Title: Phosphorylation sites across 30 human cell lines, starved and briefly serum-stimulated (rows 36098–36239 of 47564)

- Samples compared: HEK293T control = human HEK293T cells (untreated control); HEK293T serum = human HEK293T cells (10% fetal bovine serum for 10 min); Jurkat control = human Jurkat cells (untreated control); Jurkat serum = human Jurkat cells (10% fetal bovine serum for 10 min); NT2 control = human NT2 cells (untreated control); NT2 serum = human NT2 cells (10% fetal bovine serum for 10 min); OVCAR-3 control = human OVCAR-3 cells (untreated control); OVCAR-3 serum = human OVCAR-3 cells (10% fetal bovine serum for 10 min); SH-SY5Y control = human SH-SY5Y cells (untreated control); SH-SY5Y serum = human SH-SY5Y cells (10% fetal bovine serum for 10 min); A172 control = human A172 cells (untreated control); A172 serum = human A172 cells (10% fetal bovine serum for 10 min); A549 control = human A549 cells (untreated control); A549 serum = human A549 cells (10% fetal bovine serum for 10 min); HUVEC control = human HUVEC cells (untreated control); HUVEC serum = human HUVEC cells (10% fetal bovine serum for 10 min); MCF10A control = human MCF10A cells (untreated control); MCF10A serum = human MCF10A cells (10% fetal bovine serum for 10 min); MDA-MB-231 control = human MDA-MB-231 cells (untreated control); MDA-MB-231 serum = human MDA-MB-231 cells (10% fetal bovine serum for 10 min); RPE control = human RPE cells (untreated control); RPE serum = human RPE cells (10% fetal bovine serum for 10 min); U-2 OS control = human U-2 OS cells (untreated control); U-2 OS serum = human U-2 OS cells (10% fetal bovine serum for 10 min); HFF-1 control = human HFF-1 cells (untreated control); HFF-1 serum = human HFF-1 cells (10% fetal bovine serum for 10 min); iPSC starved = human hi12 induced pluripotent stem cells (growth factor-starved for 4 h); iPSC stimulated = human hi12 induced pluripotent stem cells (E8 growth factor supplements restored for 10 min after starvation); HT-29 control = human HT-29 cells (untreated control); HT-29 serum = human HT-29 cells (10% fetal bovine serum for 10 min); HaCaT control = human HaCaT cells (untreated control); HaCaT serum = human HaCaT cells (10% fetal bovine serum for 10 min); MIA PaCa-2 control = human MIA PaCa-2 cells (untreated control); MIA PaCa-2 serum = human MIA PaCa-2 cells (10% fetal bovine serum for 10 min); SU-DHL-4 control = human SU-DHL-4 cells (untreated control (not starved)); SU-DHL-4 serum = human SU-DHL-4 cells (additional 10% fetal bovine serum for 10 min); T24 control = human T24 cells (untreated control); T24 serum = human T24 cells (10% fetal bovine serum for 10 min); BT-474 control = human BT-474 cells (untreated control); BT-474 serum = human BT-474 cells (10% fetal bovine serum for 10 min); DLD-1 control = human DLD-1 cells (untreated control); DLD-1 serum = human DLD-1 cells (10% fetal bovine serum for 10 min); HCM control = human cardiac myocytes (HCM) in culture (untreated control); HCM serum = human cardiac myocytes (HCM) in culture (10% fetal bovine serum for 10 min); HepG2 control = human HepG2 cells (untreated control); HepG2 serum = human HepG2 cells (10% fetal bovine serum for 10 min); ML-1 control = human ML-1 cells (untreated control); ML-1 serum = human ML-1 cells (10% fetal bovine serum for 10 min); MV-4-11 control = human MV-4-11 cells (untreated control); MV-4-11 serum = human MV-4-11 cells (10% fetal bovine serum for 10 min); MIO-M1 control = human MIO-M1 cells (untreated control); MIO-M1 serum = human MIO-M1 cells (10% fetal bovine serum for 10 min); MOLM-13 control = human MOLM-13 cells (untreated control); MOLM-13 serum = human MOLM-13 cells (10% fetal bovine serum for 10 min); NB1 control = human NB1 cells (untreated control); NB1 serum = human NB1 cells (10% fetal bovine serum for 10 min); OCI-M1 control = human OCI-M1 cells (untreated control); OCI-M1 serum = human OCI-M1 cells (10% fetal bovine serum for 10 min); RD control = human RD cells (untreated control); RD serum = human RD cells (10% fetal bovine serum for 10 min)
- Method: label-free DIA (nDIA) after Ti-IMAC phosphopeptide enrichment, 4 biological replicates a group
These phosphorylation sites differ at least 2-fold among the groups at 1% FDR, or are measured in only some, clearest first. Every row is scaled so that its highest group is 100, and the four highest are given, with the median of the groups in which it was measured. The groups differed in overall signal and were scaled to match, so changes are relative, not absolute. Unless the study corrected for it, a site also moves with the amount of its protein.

gene,site,accession,levels
EDA2R,S296,Q9HAV5,"A172 control (100), A172 serum (66), U-2 OS serum (11), U-2 OS control (5)"
ARHGAP39,S388,Q9C0H5,"MDA-MB-231 control (100), OVCAR-3 control (92), BT-474 serum (84), BT-474 control (74), median of 20 (37)"
CDK12,S154,Q9NYV4,"SU-DHL-4 control (100), SU-DHL-4 serum (2)"
NFAT5,S110,O94916,"ML-1 serum (100), HEK293T serum (31), ML-1 control (10), HEK293T control (6), median of 6 (6)"
PC,S142,P11498,"HepG2 serum (100), HepG2 control (99), SH-SY5Y serum (60), T24 serum (50), median of 12 (38)"
RBM14,Y237,Q96PK6,"ML-1 control (100), HaCaT serum (76), MOLM-13 control (67), SH-SY5Y serum (60), median of 14 (25)"
SLC2A4RG,S194,Q9NR83,"MV-4-11 serum (100), MV-4-11 control (91), HepG2 serum (30), OVCAR-3 serum (27), median of 8 (27)"
CBFA2T2,T79,O43439,"SH-SY5Y control (100), SH-SY5Y serum (46), T24 serum (46), T24 control (29), median of 12 (23)"
POGZ,S297,Q7Z3K3,"SH-SY5Y control (100), SU-DHL-4 control (88), SH-SY5Y serum (63), SU-DHL-4 serum (34), median of 8 (26)"
TPRG1L,T16,Q5T0D9,"OVCAR-3 control (100), OVCAR-3 serum (1)"
JARID2,T1215,Q92833,"iPSC starved (100), iPSC stimulated (93), MOLM-13 serum (4), MOLM-13 control (2)"
LIG3,S853,P49916,"Jurkat control (100), HepG2 control (89), BT-474 control (85), Jurkat serum (83), median of 26 (38)"
ADGRL2,T1223,O95490,"SH-SY5Y control (100), U-2 OS control (52), HCM serum (39), U-2 OS serum (32), median of 12 (31)"
HOXB4,S46,P17483,"T24 control (100), RD control (84), SU-DHL-4 control (35), OCI-M1 control (33), median of 8 (8)"
HK2,Y112,P52789,"MV-4-11 serum (100), MV-4-11 control (81), MOLM-13 serum (29), MOLM-13 control (26), median of 8 (25)"
DNER,S685,Q8NFT8,"MIA PaCa-2 control (100), RD serum (96), MIA PaCa-2 serum (91), RD control (4)"
BLTP1,S2300,Q2LD37,"iPSC stimulated (100), HUVEC serum (80), A549 control (70), U-2 OS serum (70), median of 12 (48)"
ROBO1,T1494,Q9Y6N7,"SH-SY5Y serum (100), A172 control (49), A172 serum (2), SH-SY5Y control (2)"
SRSF11,S70,Q05519,"NT2 serum (100), NT2 control (44), A549 serum (2), A549 control (2)"
ASH1L,Y1426,Q9NR48,"MCF10A serum (100), MIA PaCa-2 serum (27), MCF10A control (7), MIA PaCa-2 control (3)"
GPSM2,S427,P81274,"HaCaT control (100), DLD-1 control (97), SH-SY5Y control (95), MIO-M1 control (93), median of 16 (37)"
ITSN2,S887,Q9NZM3,"NB1 control (100), NB1 serum (1)"
RIMBP2,S721,O15034,"NB1 control (100), NB1 serum (67), SH-SY5Y control (54), SH-SY5Y serum (21), median of 6 (21)"
EMC10,S73,Q5UCC4,"MOLM-13 serum (100), MOLM-13 control (92), ML-1 control (6), ML-1 serum (5)"
SLC18B1,S436,Q6NT16,"MCF10A control (100), MCF10A serum (63), SU-DHL-4 control (16), SU-DHL-4 serum (5)"
IQSEC2,S15,Q5JU85,"iPSC stimulated (100), iPSC starved (94), NT2 serum (21), U-2 OS control (18), median of 8 (18)"
USP8,S355,P40818,"HFF-1 serum (100), NB1 control (27), NB1 serum (13), ML-1 control (11), median of 6 (11)"
PRKD2,S223,Q9BZL6,"OVCAR-3 control (100), OVCAR-3 serum (26), MOLM-13 control (20), U-2 OS serum (18), median of 8 (12)"
MYCT1,S149,Q8N699,"HUVEC serum (100), HUVEC control (50), HCM serum (24), HCM control (14)"
FAM117A,S196,Q9C073,"NT2 control (100), OVCAR-3 serum (38), OVCAR-3 control (22), NT2 serum (2)"
ERCC5,S355,P28715,"MOLM-13 serum (100), MOLM-13 control (95), RPE control (51), RPE serum (47), median of 10 (19)"
PSMA2,Y98,P25787,"NB1 control (100), NB1 serum (91), iPSC starved (17), iPSC stimulated (2)"
SASH1,S507,O94885,"HT-29 serum (100), HaCaT serum (95), HaCaT control (82), HT-29 control (77), median of 12 (22)"
REPS2,S544,Q8NFH8,"HT-29 control (100), HT-29 serum (66), OVCAR-3 control (7), T24 serum (5), median of 6 (5)"
KTN1,S109,Q86UP2,"DLD-1 control (100), DLD-1 serum (1)"
ATP2A2,S335,P16615,"DLD-1 control (100), DLD-1 serum (1)"
OXR1,T186,Q8N573,"HCM serum (100), MOLM-13 control (25), OCI-M1 control (10), OCI-M1 serum (6), median of 14 (3)"
CBFA2T2,T287,O43439,"iPSC stimulated (100), iPSC starved (73), NT2 serum (61), SH-SY5Y serum (51), median of 6 (51)"
KIF26B,S1336,Q2KJY2,"NB1 control (100), NB1 serum (82), SH-SY5Y serum (9), SH-SY5Y control (9)"
HEXIM1,Y291,O94992,"Jurkat serum (100), Jurkat control (92), HEK293T serum (59), NT2 serum (44), median of 12 (13)"
MATR3,S211,P43243,"HaCaT serum (100), Jurkat control (88), SU-DHL-4 serum (87), T24 serum (65), median of 12 (13)"
SLC16A10,S266,Q8TF71,"Jurkat control (100), Jurkat serum (75), NT2 control (16), NT2 serum (9)"
CTNND2,T384,Q9UQB3,"BT-474 control (100), BT-474 serum (90), MIO-M1 control (36), MIO-M1 serum (18), median of 6 (18)"
RNF2,T7,Q99496,"A172 serum (100), A172 control (2)"
CDC73,T359,Q6P1J9,"HaCaT control (100), HaCaT serum (2)"
LZTS1,S47,Q9Y250,"HCM control (100), HCM serum (37), RD control (13), RD serum (6)"
TNS4,S242,Q8IZW8,"HT-29 serum (100), MCF10A serum (41), HT-29 control (25), HaCaT control (8), median of 6 (8)"
CEP170,S257,Q5SW79,"MDA-MB-231 control (100), MDA-MB-231 serum (1)"
EYA1,S19,Q99502,"SH-SY5Y control (100), SH-SY5Y serum (56), HEK293T control (21), HEK293T serum (2)"
KMT2C,S1387,Q8NEZ4,"BT-474 control (100), BT-474 serum (87), SU-DHL-4 serum (82), SU-DHL-4 control (43), median of 12 (21)"
ZW10,S3,O43264,"iPSC stimulated (100), SU-DHL-4 control (97), SU-DHL-4 serum (90), MIA PaCa-2 control (74), median of 26 (48)"
CCDC120,S615,Q96HB5,"OVCAR-3 control (100), OVCAR-3 serum (71), iPSC starved (35), HEK293T serum (25), median of 8 (21)"
TAF9,T164,Q16594,"Jurkat control (100), Jurkat serum (79), OCI-M1 control (46), OCI-M1 serum (40), median of 8 (38)"
ERCC6L,S1173,Q2NKX8,"A549 serum (100), OVCAR-3 serum (46), MDA-MB-231 serum (40), MDA-MB-231 control (40), median of 10 (28)"
SLC33A1,S2,O00400,"HaCaT serum (100), HaCaT control (88), MDA-MB-231 serum (62), MDA-MB-231 control (57), median of 12 (23)"
IGSF9,S800,Q9P2J2,"OVCAR-3 control (100), OVCAR-3 serum (83), NT2 control (30), SH-SY5Y control (24), median of 8 (21)"
ZEB2,S841,O60315,"MV-4-11 serum (100), MV-4-11 control (99), MOLM-13 control (24), RD serum (14), median of 6 (14)"
MAST4,S2462,O15021,"HaCaT serum (100), MCF10A control (21), MCF10A serum (2), HaCaT control (2)"
C2CD5,T807,Q86YS7,"NB1 serum (100), NB1 control (97), HCM serum (92), MOLM-13 control (87), median of 36 (22)"
ZDHHC5,T279,Q9C0B5,"ML-1 serum (100), MIO-M1 serum (82), MIO-M1 control (78), HCM control (42), median of 10 (24)"
VCL,T710,P18206,"HFF-1 control (100), RPE control (71), HCM control (43), HFF-1 serum (38), median of 14 (16)"
ASPSCR1,S57,Q9BZE9,"NB1 control (100), NB1 serum (36), MIA PaCa-2 control (33), DLD-1 control (27), median of 18 (12)"
GYG2,S468,O15488,"NT2 control (100), HEK293T control (12), HEK293T serum (4), OVCAR-3 control (4), median of 6 (4)"
GTF2IRD2,S205,Q86UP8,"BT-474 control (100), MIO-M1 serum (100), ML-1 serum (90), ML-1 control (77), median of 20 (28)"
DENND4B,S593,O75064,"NB1 control (100), NB1 serum (89), MOLM-13 control (24), SH-SY5Y serum (19), median of 14 (17)"
ECI2,S116,O75521,"OCI-M1 control (100), HaCaT serum (9), HaCaT control (8), OCI-M1 serum (2)"
PPP1R8,S178,Q12972,"T24 control (100), HEK293T serum (79), HEK293T control (70), MIO-M1 control (65), median of 18 (34)"
BASP1,T31,P80723,"SU-DHL-4 control (100), SU-DHL-4 serum (87), T24 control (82), T24 serum (26), median of 6 (26)"
UBA1,S737,P22314,"HT-29 control (100), BT-474 serum (48), HT-29 serum (47), ML-1 serum (43), median of 12 (10)"
HERC1,S2706,Q15751,"U-2 OS serum (100), OCI-M1 control (48), U-2 OS control (45), NT2 control (33), median of 14 (14)"
NCOR1,Y1693,O75376,"SU-DHL-4 control (100), SU-DHL-4 serum (78), SH-SY5Y control (44), SH-SY5Y serum (25), median of 6 (25)"
USF3,S1912,Q68DE3,"SH-SY5Y control (100), SH-SY5Y serum (64), BT-474 control (43), BT-474 serum (39), median of 22 (20)"
KDF1,Y161,Q8NAX2,"HepG2 control (100), iPSC starved (84), HepG2 serum (81), iPSC stimulated (65), median of 6 (65)"
GJC1,S326,P36383,"iPSC stimulated (100), iPSC starved (70), HEK293T control (19), HEK293T serum (2)"
KRT80,S147,Q6KB66,"ML-1 serum (100), HaCaT control (92), HaCaT serum (92), MCF10A control (85), median of 24 (50)"
SOWAHB,S761,A6NEL2,"OVCAR-3 control (100), DLD-1 serum (95), OVCAR-3 serum (88), DLD-1 control (80), median of 6 (80)"
DUOX1,S1008,Q9NRD9,"HaCaT serum (100), HaCaT control (23), MCF10A control (5), ML-1 control (4), median of 6 (4)"
NFRKB,T499,Q6P4R8,"SU-DHL-4 serum (100), SU-DHL-4 control (90), HaCaT serum (86), HaCaT control (70), median of 12 (34)"
EVPL,S1916,Q92817,"OVCAR-3 serum (100), OVCAR-3 control (71), ML-1 control (10), ML-1 serum (2)"
WAC,S525,Q9BTA9,"BT-474 serum (100), OCI-M1 serum (92), ML-1 control (90), BT-474 control (84), median of 58 (59)"
GNB1,T29,P62873,"MIO-M1 control (100), MIO-M1 serum (69), SH-SY5Y control (59), RD control (57), median of 8 (49)"
ZNF397,S244,Q8NF99,"BT-474 control (100), NT2 serum (76), MV-4-11 control (63), NT2 control (34), median of 10 (22)"
HP1BP3,S512,Q5SSJ5,"BT-474 serum (100), BT-474 control (95), RD serum (94), RD control (78), median of 16 (23)"
NCOR1,S2358,O75376,"BT-474 control (100), MOLM-13 serum (82), MV-4-11 control (82), MOLM-13 control (75), median of 6 (75)"
SCAF1,S161,Q9H7N4,"BT-474 control (100), BT-474 serum (76), OCI-M1 control (8), OCI-M1 serum (7)"
ZBTB40,S223,Q9NUA8,"MIA PaCa-2 serum (100), MIA PaCa-2 control (2)"
SRRM2,S1034,Q9UQ35,"DLD-1 serum (100), HEK293T serum (90), HT-29 serum (80), NT2 serum (76), median of 14 (49)"
ARFGEF2,S348,Q9Y6D5,"T24 control (100), T24 serum (62), MDA-MB-231 serum (49), MOLM-13 serum (46), median of 14 (24)"
NSD1,S948,Q96L73,"HEK293T control (100), SU-DHL-4 control (76), NT2 control (65), HaCaT control (51), median of 20 (29)"
BRD3,S581,Q15059,"HT-29 serum (100), HT-29 control (80), RD control (6), RD serum (5)"
CCT3,T430,P49368,"NB1 serum (100), NB1 control (84), MOLM-13 serum (44), MOLM-13 control (38), median of 12 (28)"
SHOC2,T81,Q9UQ13,"RPE control (100), RPE serum (1)"
ZFHX3,S2500,Q15911,"BT-474 control (100), HepG2 serum (24), HepG2 control (14), BT-474 serum (3)"
ELF2,S326,Q15723,"Jurkat control (100), SU-DHL-4 control (67), SU-DHL-4 serum (50), Jurkat serum (47), median of 8 (17)"
TRIP10,S506,Q15642,"HCM serum (100), HT-29 serum (53), RD serum (26), HCM control (13), median of 6 (13)"
HECW1,S939,Q76N89,"iPSC starved (100), iPSC stimulated (87), A172 control (85), A549 control (77), median of 8 (67)"
CNST,S348,Q6PJW8,"OCI-M1 serum (100), OCI-M1 control (98), HCM serum (55), HCM control (43), median of 8 (29)"
LIMA1,T592,Q9UHB6,"MIO-M1 serum (100), MIO-M1 control (3)"
IL17RA,S792,Q96F46,"MV-4-11 serum (100), MV-4-11 control (99), MOLM-13 serum (34), MOLM-13 control (18), median of 6 (18)"
PDS5B,S1204,Q9NTI5,"Jurkat control (100), T24 serum (78), T24 control (70), Jurkat serum (9), median of 6 (9)"
RAB11FIP5,S181,Q9BXF6,"SU-DHL-4 control (100), SU-DHL-4 serum (98), HEK293T control (38), Jurkat serum (31), median of 8 (15)"
ATR,S1876,Q13535,"U-2 OS serum (100), SU-DHL-4 serum (75), OCI-M1 serum (72), U-2 OS control (70), median of 10 (52)"
BAG3,Y233,O95817,"MCF10A serum (100), A172 control (4), A172 serum (3), MCF10A control (1)"
BRIP1,S1066,Q9BX63,"MV-4-11 control (100), MV-4-11 serum (87), U-2 OS serum (28), HEK293T serum (25), median of 10 (18)"
DOCK5,T1808,Q9H7D0,"A549 serum (100), A549 control (33), HaCaT serum (30), MCF10A control (20), median of 6 (20)"
CHFR,S205,Q96EP1,"HaCaT serum (100), T24 serum (55), T24 control (34), HaCaT control (26), median of 6 (26)"
ANP32B,S96,Q92688,"Jurkat serum (100), Jurkat control (58), MV-4-11 control (25), MV-4-11 serum (21), median of 8 (9)"
BRI3BP,S216,Q8WY22,"SU-DHL-4 serum (100), SU-DHL-4 control (79), Jurkat serum (61), MOLM-13 serum (55), median of 18 (22)"
ECPAS,S830,Q5VYK3,"HT-29 control (100), U-2 OS control (91), U-2 OS serum (72), BT-474 control (19), median of 6 (19)"
HNRNPA2B1,S341,P22626,"MOLM-13 serum (100), MOLM-13 control (93), iPSC starved (74), iPSC stimulated (67), median of 18 (34)"
LGALS3BP,S434,Q08380,"HT-29 serum (100), HT-29 control (89), ML-1 control (84), ML-1 serum (78), median of 12 (50)"
EHBP1L1,S462,Q8N3D4,"HaCaT control (100), T24 control (42), HaCaT serum (30), T24 serum (22), median of 6 (22)"
OXTR,S363,P30559,"HFF-1 control (100), HFF-1 serum (95), OVCAR-3 control (14), OVCAR-3 serum (11)"
RCSD1,S267,Q6JBY9,"MOLM-13 serum (100), MOLM-13 control (98), MV-4-11 serum (35), MV-4-11 control (34), median of 10 (10)"
AHNAK2,S1506,Q8IVF2,"A172 serum (100), A172 control (82), MDA-MB-231 control (4), MDA-MB-231 serum (3)"
CLPB,S663,Q9H078,"OCI-M1 serum (100), OCI-M1 control (34), MV-4-11 serum (9), MV-4-11 control (4)"
SRSF1,S182,Q07955,"MV-4-11 control (100), MOLM-13 control (66), MV-4-11 serum (65), HT-29 control (64), median of 14 (46)"
HIRA,T637,P54198,"SH-SY5Y serum (100), SH-SY5Y control (40), OVCAR-3 control (19), U-2 OS control (18), median of 8 (10)"
ARHGAP15,S43,Q53QZ3,"SU-DHL-4 control (100), SU-DHL-4 serum (58), OCI-M1 serum (27), MOLM-13 serum (26), median of 10 (23)"
LATS2,S346,Q9NRM7,"MDA-MB-231 control (100), MDA-MB-231 serum (96), T24 control (86), A172 serum (52), median of 14 (27)"
H3-7,T81,Q5TEC6,"BT-474 control (100), ML-1 serum (64), BT-474 serum (63), ML-1 control (42), median of 12 (15)"
DNMT3B,S34,Q9UBC3,"iPSC stimulated (100), iPSC starved (29), NT2 serum (13), NT2 control (1)"
FOXK1,T715,P85037,"MIO-M1 serum (100), RD serum (47), HCM serum (29), HepG2 serum (28), median of 14 (15)"
MAP1A,S874,P78559,"HFF-1 serum (100), HFF-1 control (60), HCM serum (54), MIO-M1 control (7), median of 6 (7)"
NRK,S881,Q7Z2Y5,"iPSC stimulated (100), iPSC starved (70), BT-474 control (34), BT-474 serum (30), median of 10 (14)"
TRAPPC8,S1090,Q9Y2L5,"MIA PaCa-2 control (100), MIA PaCa-2 serum (80), T24 serum (65), T24 control (28), median of 10 (22)"
CALCRL,S413,Q16602,"HUVEC control (100), HUVEC serum (91), MIO-M1 serum (17), HCM serum (16), median of 6 (16)"
NAV3,S542,Q8IVL0,"MDA-MB-231 serum (100), RD serum (92), A172 serum (87), RD control (81), median of 8 (80)"
SRSF10,Y40,O75494,"DLD-1 serum (100), DLD-1 control (11), ML-1 serum (9), ML-1 control (<1)"
ZNF367,S26,Q7RTV3,"DLD-1 control (100), MV-4-11 serum (97), MV-4-11 control (96), MIO-M1 control (95), median of 22 (32)"
RBIS,S19,Q8N0T1,"MIO-M1 serum (100), U-2 OS serum (54), OVCAR-3 control (54), U-2 OS control (47), median of 14 (23)"
ARHGEF1,S876,Q92888,"SU-DHL-4 serum (100), OCI-M1 control (81), OCI-M1 serum (78), SU-DHL-4 control (71), median of 14 (17)"
GCN1,S1859,Q92616,"OCI-M1 serum (100), OCI-M1 control (92), SU-DHL-4 serum (58), MOLM-13 control (52), median of 10 (29)"
PRDM16,S1054,Q9HAZ2,"RPE serum (100), MIA PaCa-2 control (35), MIA PaCa-2 serum (35), RPE control (32), median of 6 (32)"
C3orf38,T110,Q5JPI3,"SU-DHL-4 control (100), SU-DHL-4 serum (91), T24 control (79), OVCAR-3 control (44), median of 18 (33)"
ARHGAP24,S530,Q8N264,"HUVEC serum (100), HUVEC control (77), MIO-M1 serum (39), MIO-M1 control (30), median of 14 (15)"
EPS8,Y485,Q12929,"RD control (100), RD serum (99), MCF10A control (50), MCF10A serum (47), median of 12 (13)"
CASKIN2,S892,Q8WXE0,"NB1 control (100), NB1 serum (81), A172 control (10), iPSC stimulated (8), median of 8 (7)"
NEO1,T1188,Q92859,"MIO-M1 control (100), OCI-M1 serum (57), OCI-M1 control (39), MIO-M1 serum (24), median of 16 (11)"
WIZ,S1219,O95785,"SH-SY5Y serum (100), NT2 control (95), SH-SY5Y control (87), DLD-1 control (82), median of 14 (37)"
REV3L,S2220,O60673,"HFF-1 serum (100), BT-474 serum (41), NB1 control (32), NB1 serum (24), median of 12 (12)"
MTMR3,T697,Q13615,"Jurkat serum (100), Jurkat control (95), T24 serum (29), T24 control (2)"